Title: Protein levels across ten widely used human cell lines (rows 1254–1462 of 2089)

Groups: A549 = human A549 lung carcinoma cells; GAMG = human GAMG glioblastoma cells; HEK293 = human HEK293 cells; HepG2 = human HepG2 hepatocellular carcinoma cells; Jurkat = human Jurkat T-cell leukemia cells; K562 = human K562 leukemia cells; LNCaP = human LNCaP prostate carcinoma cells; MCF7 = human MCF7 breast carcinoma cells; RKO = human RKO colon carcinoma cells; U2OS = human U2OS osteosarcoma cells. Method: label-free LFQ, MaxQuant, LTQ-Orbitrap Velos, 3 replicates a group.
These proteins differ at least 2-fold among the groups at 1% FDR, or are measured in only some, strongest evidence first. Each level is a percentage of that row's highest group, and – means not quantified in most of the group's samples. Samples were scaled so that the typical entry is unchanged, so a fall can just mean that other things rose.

gene_name,protein,A549,GAMG,HEK293,HepG2,Jurkat,K562,LNCaP,MCF7,RKO,U2OS
PTGR2,Prostaglandin reductase 2,6,8,6,5,8,11,100,16,8,22
DECR2,"Peroxisomal 2,4-dienoyl-CoA reductase [(3E)-enoyl-CoA-producing]",22,16,3,27,24,7,100,33,13,8
B4DJJ3,cDNA FLJ52307,20,11,8,8,100,10,41,8,4,9
SYNE3,Nesprin-3,–,19,3,100,23,–,71,17,29,16
LIPA,Lysosomal acid lipase/cholesteryl ester hydrolase,21,100,24,72,11,–,67,14,16,12
SEC24C,Protein transport protein Sec24C,100,4,3,6,5,4,7,3,5,2
ERAP1,Endoplasmic reticulum aminopeptidase 1,19,100,7,51,72,23,23,29,19,26
MAP3K4,Mitogen-activated protein kinase kinase kinase 4,12,16,72,17,22,100,8,12,9,50
ANXA5,Annexin A5,44,57,42,100,4,13,24,21,79,44
PROX1,Prospero homeobox protein 1,–,–,–,100,–,–,2,–,–,–
MYL6B,Myosin light chain 6B,6,25,14,56,46,31,23,5,100,21
MGST2,Microsomal glutathione S-transferase 2,15,–,4,100,–,–,45,5,3,5
SEC14L1,SEC14-like protein 1,48,89,7,100,11,24,5,45,52,52
GEMIN5,Gem-associated protein 5,57,28,26,33,17,56,12,60,100,22
MAVS,Mitochondrial antiviral-signaling protein,48,100,5,46,6,10,43,20,43,8
TSPAN6,Tetraspanin-6,100,61,90,66,–,–,5,13,10,60
FERMT1,Fermitin family homolog 1,54,13,32,69,4,5,40,9,100,6
CLPP,"ATP-dependent Clp protease proteolytic subunit, mitochondrial",8,6,13,13,28,8,100,23,29,5
MALT1,Mucosa-associated lymphoid tissue lymphoma translocation protein 1,100,62,24,13,12,8,5,2,19,17
NUBPL,Iron-sulfur cluster transfer protein NUBPL,9,8,8,100,16,7,93,19,12,5
RIPOR1,Rho family-interacting cell polarization regulator 1,8,28,13,11,3,14,7,21,8,100
SLC1A3,Excitatory amino acid transporter 1,–,–,100,–,–,2,6,–,–,57
NKAP,NF-kappa-B-activating protein,20,48,100,6,36,31,8,49,21,16
BRD1,Bromodomain-containing protein 1,4,3,42,15,100,6,39,28,14,15
HECTD4,Probable E3 ubiquitin-protein ligase HECTD4,14,38,84,27,76,41,100,16,11,11
EHBP1L1,EH domain-binding protein 1-like protein 1,100,45,4,16,13,14,4,26,25,60
HAGH,"Hydroxyacylglutathione hydrolase, mitochondrial",21,25,45,71,100,5,83,21,27,5
BCL9L,B-cell CLL/lymphoma 9-like protein,91,15,5,9,5,22,29,100,5,74
CYTH3,Cytohesin-3,–,6,2,–,10,3,7,7,8,100
TWF2,Twinfilin-2,100,63,27,49,45,23,8,7,63,20
ADAM10,Disintegrin and metalloproteinase domain-containing protein 10,100,60,13,59,58,92,64,13,12,34
TUBB6,Tubulin beta-6 chain,21,100,6,9,20,31,6,28,3,22
SLC30A1,Proton-coupled zinc antiporter SLC30A1,43,9,16,77,10,44,10,19,8,100
SPECC1,Cytospin-B,100,87,18,7,6,18,33,40,22,52
ARMT1,Damage-control phosphatase ARMT1,10,33,47,83,65,30,24,100,46,74
BDH2,Dehydrogenase/reductase SDR family member 6,–,8,13,21,100,6,5,–,12,9
TOR4A,Torsin-4A,41,2,4,8,–,12,–,–,100,7
DUS2,tRNA-dihydrouridine(20) synthase [NAD(P)+]-like,21,10,28,8,14,20,25,100,70,84
COPS7A,COP9 signalosome complex subunit 7a,25,44,30,14,9,7,100,29,88,54
PBRM1,Protein polybromo-1,16,14,48,17,100,41,59,26,28,38
LACTB2,Endoribonuclease LACTB2,100,17,12,18,9,10,73,14,56,11
PGM3,Phosphoacetylglucosamine mutase,24,38,39,100,9,26,41,20,37,24
PEPD,Xaa-Pro dipeptidase,81,29,49,100,13,12,19,30,30,45
CTSD,Cathepsin D,58,86,23,100,19,7,42,52,8,16
TMEM126A,Transmembrane protein 126A,12,7,3,25,8,8,76,15,100,21
UAP1L1,UDP-N-acetylhexosamine pyrophosphorylase-like protein 1,3,100,6,46,11,7,11,15,50,8
LAMP1,Lysosome-associated membrane glycoprotein 1,14,100,6,50,7,15,22,19,15,42
TBC1D13,TBC1 domain family member 13,10,67,68,26,24,72,16,7,100,47
ITPR1,"Inositol 1,4,5-trisphosphate-gated calcium channel ITPR1",3,8,12,38,41,19,100,7,23,10
SCAMP1,Secretory carrier-associated membrane protein 1,25,92,31,7,20,11,100,60,50,42
ARHGEF10,Rho guanine nucleotide exchange factor 10,99,100,22,3,38,38,5,18,31,18
AAK1,AP2-associated protein kinase 1,25,77,20,23,100,9,15,5,35,48
NRAS,GTPase NRas,15,36,15,50,22,30,28,100,11,53
FCHSD1,F-BAR and double SH3 domains protein 1,–,100,3,–,–,–,–,18,–,–
SEC22B,Vesicle-trafficking protein SEC22b,9,60,29,38,42,15,89,100,19,43
FAF1,FAS-associated factor 1,49,28,36,8,100,65,17,7,33,25
MLH1,DNA mismatch repair protein Mlh1,45,32,46,27,100,71,92,28,7,68
TNFRSF10B,Tumor necrosis factor receptor superfamily member 10B,41,29,5,100,11,–,37,3,19,6
CEMIP2,Cell surface hyaluronidase CEMIP2,84,8,6,100,7,13,8,11,5,51
FECH,"Ferrochelatase, mitochondrial",7,10,15,7,34,17,100,4,9,6
CTTN,Src substrate cortactin,100,73,55,71,6,59,43,83,66,76
SDC1,Syndecan-1,100,3,–,30,–,–,29,59,–,27
ZMYM4,Zinc finger MYM-type protein 4,40,33,68,7,46,56,100,17,18,58
KIF15,Kinesin-like protein KIF15,32,19,45,13,76,100,5,49,16,69
MPP7,MAGUK p55 subfamily member 7,–,6,100,43,9,–,42,40,–,50
CTSB,Cathepsin B,29,86,16,100,10,24,45,6,11,72
RTN3,Reticulon-3,48,35,7,62,39,4,54,28,100,73
ATE1,Arginyl-tRNA--protein transferase 1,26,9,17,100,32,4,36,5,45,23
CEP97,Centrosomal protein of 97 kDa,22,24,41,3,75,18,14,45,67,100
D2HGDH,"D-2-hydroxyglutarate dehydrogenase, mitochondrial",5,16,9,62,21,37,100,21,15,–
CHCHD2/CHCHD2P9,Coiled-coil-helix-coiled-coil-helix domain-containing protein 2,20,11,5,7,14,100,87,7,10,37
LPCAT2,Lysophosphatidylcholine acyltransferase 2,21,100,46,52,14,27,5,8,9,21
ARFGEF2,Brefeldin A-inhibited guanine nucleotide-exchange protein 2,31,95,29,100,40,11,38,20,58,41
PLOD1,"Procollagen-lysine,2-oxoglutarate 5-dioxygenase 1",26,100,21,43,5,41,25,17,12,34
USP13,Ubiquitin carboxyl-terminal hydrolase 13,10,49,98,12,67,9,18,62,22,100
NIT2,Omega-amidase NIT2,42,42,22,16,47,13,100,28,62,10
ME2,"NAD-dependent malic enzyme, mitochondrial",48,17,15,30,90,17,75,12,100,23
AFG2A,ATPase family gene 2 protein homolog A,25,13,46,4,61,100,17,21,26,42
FCHO2,F-BAR domain only protein 2,48,100,26,91,6,13,4,26,53,20
DIAPH2,Protein diaphanous homolog 2,43,29,100,31,77,5,25,21,97,18
CCDC134,Coiled-coil domain-containing protein 134,6,14,12,48,100,16,54,27,8,52
MSRA,Mitochondrial peptide methionine sulfoxide reductase,18,52,42,36,6,9,33,82,47,100
SDC4,Syndecan-4,4,100,18,25,–,–,20,12,6,96
BUB1B,Mitotic checkpoint serine/threonine-protein kinase BUB1 beta,45,13,80,8,34,100,9,14,52,71
ACSL1,Long-chain-fatty-acid--CoA ligase 1,9,21,30,66,9,16,100,13,24,8
SVIL,Supervillin,61,11,52,36,27,7,25,48,13,100
DDX21,Nucleolar RNA helicase 2,48,13,54,42,21,100,62,46,43,45
NCOR2,Nuclear receptor corepressor 2,100,36,21,8,27,24,32,22,6,60
AK3,"GTP:AMP phosphotransferase AK3, mitochondrial",16,7,14,100,11,6,54,6,8,5
VAV2,Guanine nucleotide exchange factor VAV2,32,68,19,83,15,6,34,52,100,11
DDHD1,Phospholipase DDHD1,14,16,78,14,49,10,9,45,100,84
INCENP,Inner centromere protein,100,12,22,7,38,51,4,19,12,21
DHRS1,Dehydrogenase/reductase SDR family member 1,5,9,5,30,10,8,100,11,5,5
TRAF4,TNF receptor-associated factor 4,9,–,6,14,22,100,72,28,9,7
TLN2,Talin-2,20,61,9,100,29,12,8,7,5,45
FMNL3,Formin-like protein 3,5,90,12,–,7,–,9,10,100,64
HIRA,Protein HIRA,3,6,12,11,24,100,15,16,13,16
PBXIP1,Pre-B-cell leukemia transcription factor-interacting protein 1,17,100,7,31,19,4,25,42,5,24
CHCHD6,MICOS complex subunit MIC25,45,12,16,39,33,11,100,7,46,74
MELK,Maternal embryonic leucine zipper kinase,12,88,48,6,12,100,6,7,21,94
PPAN,Suppressor of SWI4 1 homolog,12,7,23,17,5,100,9,34,26,6
BCOR,BCL-6 corepressor,9,7,100,8,32,91,25,14,10,24
DNMBP,Dynamin-binding protein,87,44,18,11,60,7,20,14,46,100
GNAI1,Guanine nucleotide-binding protein G(i) subunit alpha-1,100,38,61,–,–,–,41,4,–,88
TRPS1,Zinc finger transcription factor Trps1,–,4,14,–,–,19,20,100,–,7
GBA1,Lysosomal acid glucosylceramidase,25,100,18,47,3,6,39,25,16,16
ATP1A1,Sodium/potassium-transporting ATPase subunit alpha-1,38,74,32,100,22,22,88,38,10,25
PLEKHG3,Pleckstrin homology domain-containing family G member 3,38,3,5,–,11,19,21,29,10,100
ACO1,Cytoplasmic aconitate hydratase,100,26,10,40,42,30,43,14,65,49
ZFYVE21,Zinc finger FYVE domain-containing protein 21,17,31,11,18,52,30,17,100,4,37
COG3,Conserved oligomeric Golgi complex subunit 3,33,25,12,73,23,13,100,29,26,5
CPNE2,Copine-2,100,52,25,9,5,7,8,9,63,40
ARPC1A,Actin-related protein 2/3 complex subunit 1A,16,59,53,24,29,4,40,23,100,51
PNKD,Probable thioesterase PNKD,10,23,8,13,4,7,100,45,10,5
CCDC9B,Coiled-coil domain-containing protein 9B,5,100,–,–,–,–,18,–,35,78
MOV10,Helicase MOV-10,13,33,65,84,100,97,21,49,56,52
GPD1,"Glycerol-3-phosphate dehydrogenase [NAD(+)], cytoplasmic",–,–,–,100,–,–,–,–,5,–
DIAPH3,Protein diaphanous homolog 3,27,7,70,4,17,37,17,12,20,100
RIF1,Telomere-associated protein RIF1,35,13,70,16,35,100,8,42,35,33
PLD3,5'-3' exonuclease PLD3,19,49,27,100,7,92,49,22,14,31
MSI1,RNA-binding protein Musashi homolog 1,15,6,84,3,23,5,29,16,100,12
TNPO2,Transportin-2,12,29,52,41,100,17,91,100,81,6
DCP2,m7GpppN-mRNA hydrolase,7,10,60,14,100,65,22,11,8,21
RCC2,Protein RCC2,30,19,64,20,100,35,24,41,13,20
RHOG,Rho-related GTP-binding protein RhoG,20,27,8,26,100,45,10,23,28,34
RNASEH2A,Ribonuclease H2 subunit A,18,15,35,7,100,36,32,16,25,19
CDKN2AIP,CDKN2A-interacting protein,22,22,17,66,37,28,95,11,100,6
PSMB10,Proteasome subunit beta type-10,4,100,–,–,88,–,21,–,–,–
FASTKD5,"FAST kinase domain-containing protein 5, mitochondrial",18,19,14,100,4,29,20,15,79,19
NCK2,Cytoplasmic protein NCK2,10,8,31,11,56,8,6,10,8,100
ABHD10,"Palmitoyl-protein thioesterase ABHD10, mitochondrial",18,14,33,33,29,12,100,9,29,12
HSD11B2,11-beta-hydroxysteroid dehydrogenase type 2,–,–,–,–,–,–,100,3,–,–
DDI2,Protein DDI1 homolog 2,5,39,20,46,26,100,19,5,27,12
OSBPL5,Oxysterol-binding protein-related protein 5,10,45,4,–,16,–,100,38,6,96
TP53I11,Tumor protein p53-inducible protein 11,–,–,3,–,–,–,100,23,–,81
APPL1,DCC-interacting protein 13-alpha,17,74,100,47,82,14,66,17,29,52
NR2C2AP,Nuclear receptor 2C2-associated protein,15,–,58,5,37,22,20,100,89,60
KGD4,Alpha-ketoglutarate dehydrogenase component 4,18,14,5,17,8,11,100,33,15,17
WIZ,Protein Wiz,22,23,54,5,9,33,26,100,44,11
PIGT,GPI-anchor transamidase component PIGT,36,100,8,25,20,10,33,18,8,17
RNF14,E3 ubiquitin-protein ligase RNF14,65,100,31,5,20,23,34,32,14,31
LTV1,Protein LTV1 homolog,33,37,75,37,11,100,11,16,29,14
MYL12B/MYL12A,Myosin regulatory light chain 12B,38,71,11,21,38,9,26,18,29,100
QSOX1,Sulfhydryl oxidase 1,–,4,–,–,14,10,100,40,–,31
PLK1,Serine/threonine-protein kinase PLK1,33,15,25,14,13,100,8,32,11,49
HIP1R,Huntingtin-interacting protein 1-related protein,10,58,20,20,20,22,14,76,30,100
LRIF1,Ligand-dependent nuclear receptor-interacting factor 1,17,11,67,36,29,100,19,13,4,–
PPAT,Amidophosphoribosyltransferase,29,8,53,76,74,100,91,63,77,85
ABCB8,Mitochondrial potassium channel ATP-binding subunit,18,18,10,28,100,48,64,50,21,7
TSEN34,tRNA-splicing endonuclease subunit Sen34,16,14,17,7,12,40,42,71,75,100
MLYCD,"Malonyl-CoA decarboxylase, mitochondrial",17,14,14,38,20,22,100,41,24,5
ALDH18A1,Delta-1-pyrroline-5-carboxylate synthase,15,23,20,100,19,16,19,30,80,22
MAGEA1,Melanoma-associated antigen 1,–,–,–,–,–,–,3,9,–,100
ARB2A,Cotranscriptional regulator ARB2A,17,36,9,23,47,–,73,21,5,100
GUSB,Beta-glucuronidase,7,11,12,6,21,25,100,17,5,29
GTPBP10,GTP-binding protein 10,37,17,42,35,12,48,100,66,77,44
ABCC5,ATP-binding cassette sub-family C member 5,–,7,4,–,–,–,10,100,7,30
CHAC2,Glutathione-specific gamma-glutamylcyclotransferase 2,18,6,87,8,53,31,6,26,59,100
EPS8,Epidermal growth factor receptor kinase substrate 8,37,100,36,58,5,7,6,35,10,18
LDHD,"Probable D-lactate dehydrogenase, mitochondrial",–,–,4,9,–,14,100,23,–,–
NTMT1,N-terminal Xaa-Pro-Lys N-methyltransferase 1,6,11,26,11,23,100,10,28,48,10
RMDN1,Regulator of microtubule dynamics protein 1,7,33,15,31,18,16,100,42,49,34
AP3M2,AP-3 complex subunit mu-2,5,56,100,5,20,9,27,18,7,13
MAP3K20,Mitogen-activated protein kinase kinase kinase 20,25,46,55,8,44,100,6,11,53,66
NRDC,Nardilysin,74,81,100,32,24,70,11,31,39,60
TLE3,Transducin-like enhancer protein 3,13,9,54,6,37,21,100,23,16,16
ACTN4,Alpha-actinin-4,100,57,19,46,20,28,11,25,11,24
MECP2,Methyl-CpG-binding protein 2,14,83,40,33,100,50,93,28,98,22
ARHGAP12,Rho GTPase-activating protein 12,100,98,57,89,9,17,12,65,39,85
PIGX,"GPI alpha-1,4-mannosyltransferase I, stabilizing subunit",7,7,13,–,11,–,100,51,–,–
PMM1,Phosphomannomutase 1,6,100,20,13,5,6,11,27,11,96
LAMC2,Laminin subunit gamma-2,–,5,–,–,–,–,–,–,–,100
DUT,"Deoxyuridine 5'-triphosphate nucleotidohydrolase, mitochondrial",33,21,43,10,100,90,15,68,29,32
PSME2,Proteasome activator complex subunit 2,57,37,13,100,47,10,9,38,27,15
TIMP3,Metalloproteinase inhibitor 3,–,100,–,15,3,–,–,–,–,5
BACC1,BPTF-associated chromatin complex component 1,40,7,100,27,82,9,46,78,55,8
DCBLD2,"Discoidin, CUB and LCCL domain-containing protein 2",100,66,3,–,–,12,11,7,–,17
TSPAN9,Tetraspanin-9,7,100,–,72,–,–,14,–,–,25
CPD,Carboxypeptidase D,46,27,42,100,7,28,34,9,24,11
FLOT2,Flotillin-2,80,11,25,48,6,26,100,46,45,36
LEMD2,LEM domain-containing protein 2,15,100,14,71,59,7,52,15,24,11
SLC25A1,"Tricarboxylate transport protein, mitochondrial",44,87,8,100,38,13,95,54,36,9
CAST,Calpastatin,83,100,39,29,7,58,11,19,46,48
PPP1R2/PPP1R2B,Protein phosphatase inhibitor 2,5,40,51,32,27,14,22,22,20,100
CDA,Cytidine deaminase,4,100,–,–,–,–,–,–,–,–
PRRC2B,Protein PRRC2B,32,28,75,17,6,82,40,100,56,51
ANKMY2,Ankyrin repeat and MYND domain-containing protein 2,10,54,49,12,100,63,24,9,5,10
POLE2,DNA polymerase epsilon subunit 2,19,3,24,–,12,29,–,100,21,17
ARMC9,LisH domain-containing protein ARMC9,7,97,17,23,10,3,15,100,32,83
RNF168,E3 ubiquitin-protein ligase RNF168,6,5,42,5,100,12,14,31,25,38
TFPI,Tissue factor pathway inhibitor,–,5,–,100,–,9,72,13,17,12
PML,Protein PML,11,100,24,19,60,33,15,8,21,18
SMARCD1,SWI/SNF-related matrix-associated actin-dependent regulator of chromatin subfamily D member 1,76,43,42,23,100,30,8,27,14,43
EPB41L1,Band 4.1-like protein 1,100,51,8,15,9,19,24,11,11,8
DNAJC21,DnaJ homolog subfamily C member 21,13,35,48,6,16,53,22,29,20,100
CASP2,Caspase-2,29,6,65,6,100,42,7,40,12,10
SIRT5,"NAD-dependent protein deacylase sirtuin-5, mitochondrial",16,19,6,33,65,45,100,38,46,5
TECR,Very-long-chain enoyl-CoA reductase,100,33,65,27,22,18,10,21,8,6
CDKN2AIPNL,CDKN2AIP N-terminal-like protein,100,54,–,11,–,3,11,38,–,25
PARD3,Partitioning defective 3 homolog,64,31,31,10,6,27,6,39,32,100
ATG9A,Autophagy-related protein 9A,33,58,36,100,11,69,24,25,21,32
UBE2F,NEDD8-conjugating enzyme UBE2F,–,13,10,30,100,74,42,21,–,10
TOPBP1,DNA topoisomerase 2-binding protein 1,11,4,100,4,35,38,7,15,16,28
GOLGA5,Golgin subfamily A member 5,33,18,10,30,13,6,69,100,10,14
ARHGEF1,Rho guanine nucleotide exchange factor 1,25,21,23,27,100,29,6,23,19,17
CYB5R3,NADH-cytochrome b5 reductase 3,20,51,24,100,31,11,22,24,26,16
NCAM1,Neural cell adhesion molecule 1,5,6,19,12,5,5,7,7,12,100
RPS6KB1,Ribosomal protein S6 kinase beta-1,7,11,12,11,20,8,11,100,8,6
PTGES2,Prostaglandin E synthase 2,16,32,6,32,17,10,71,39,100,15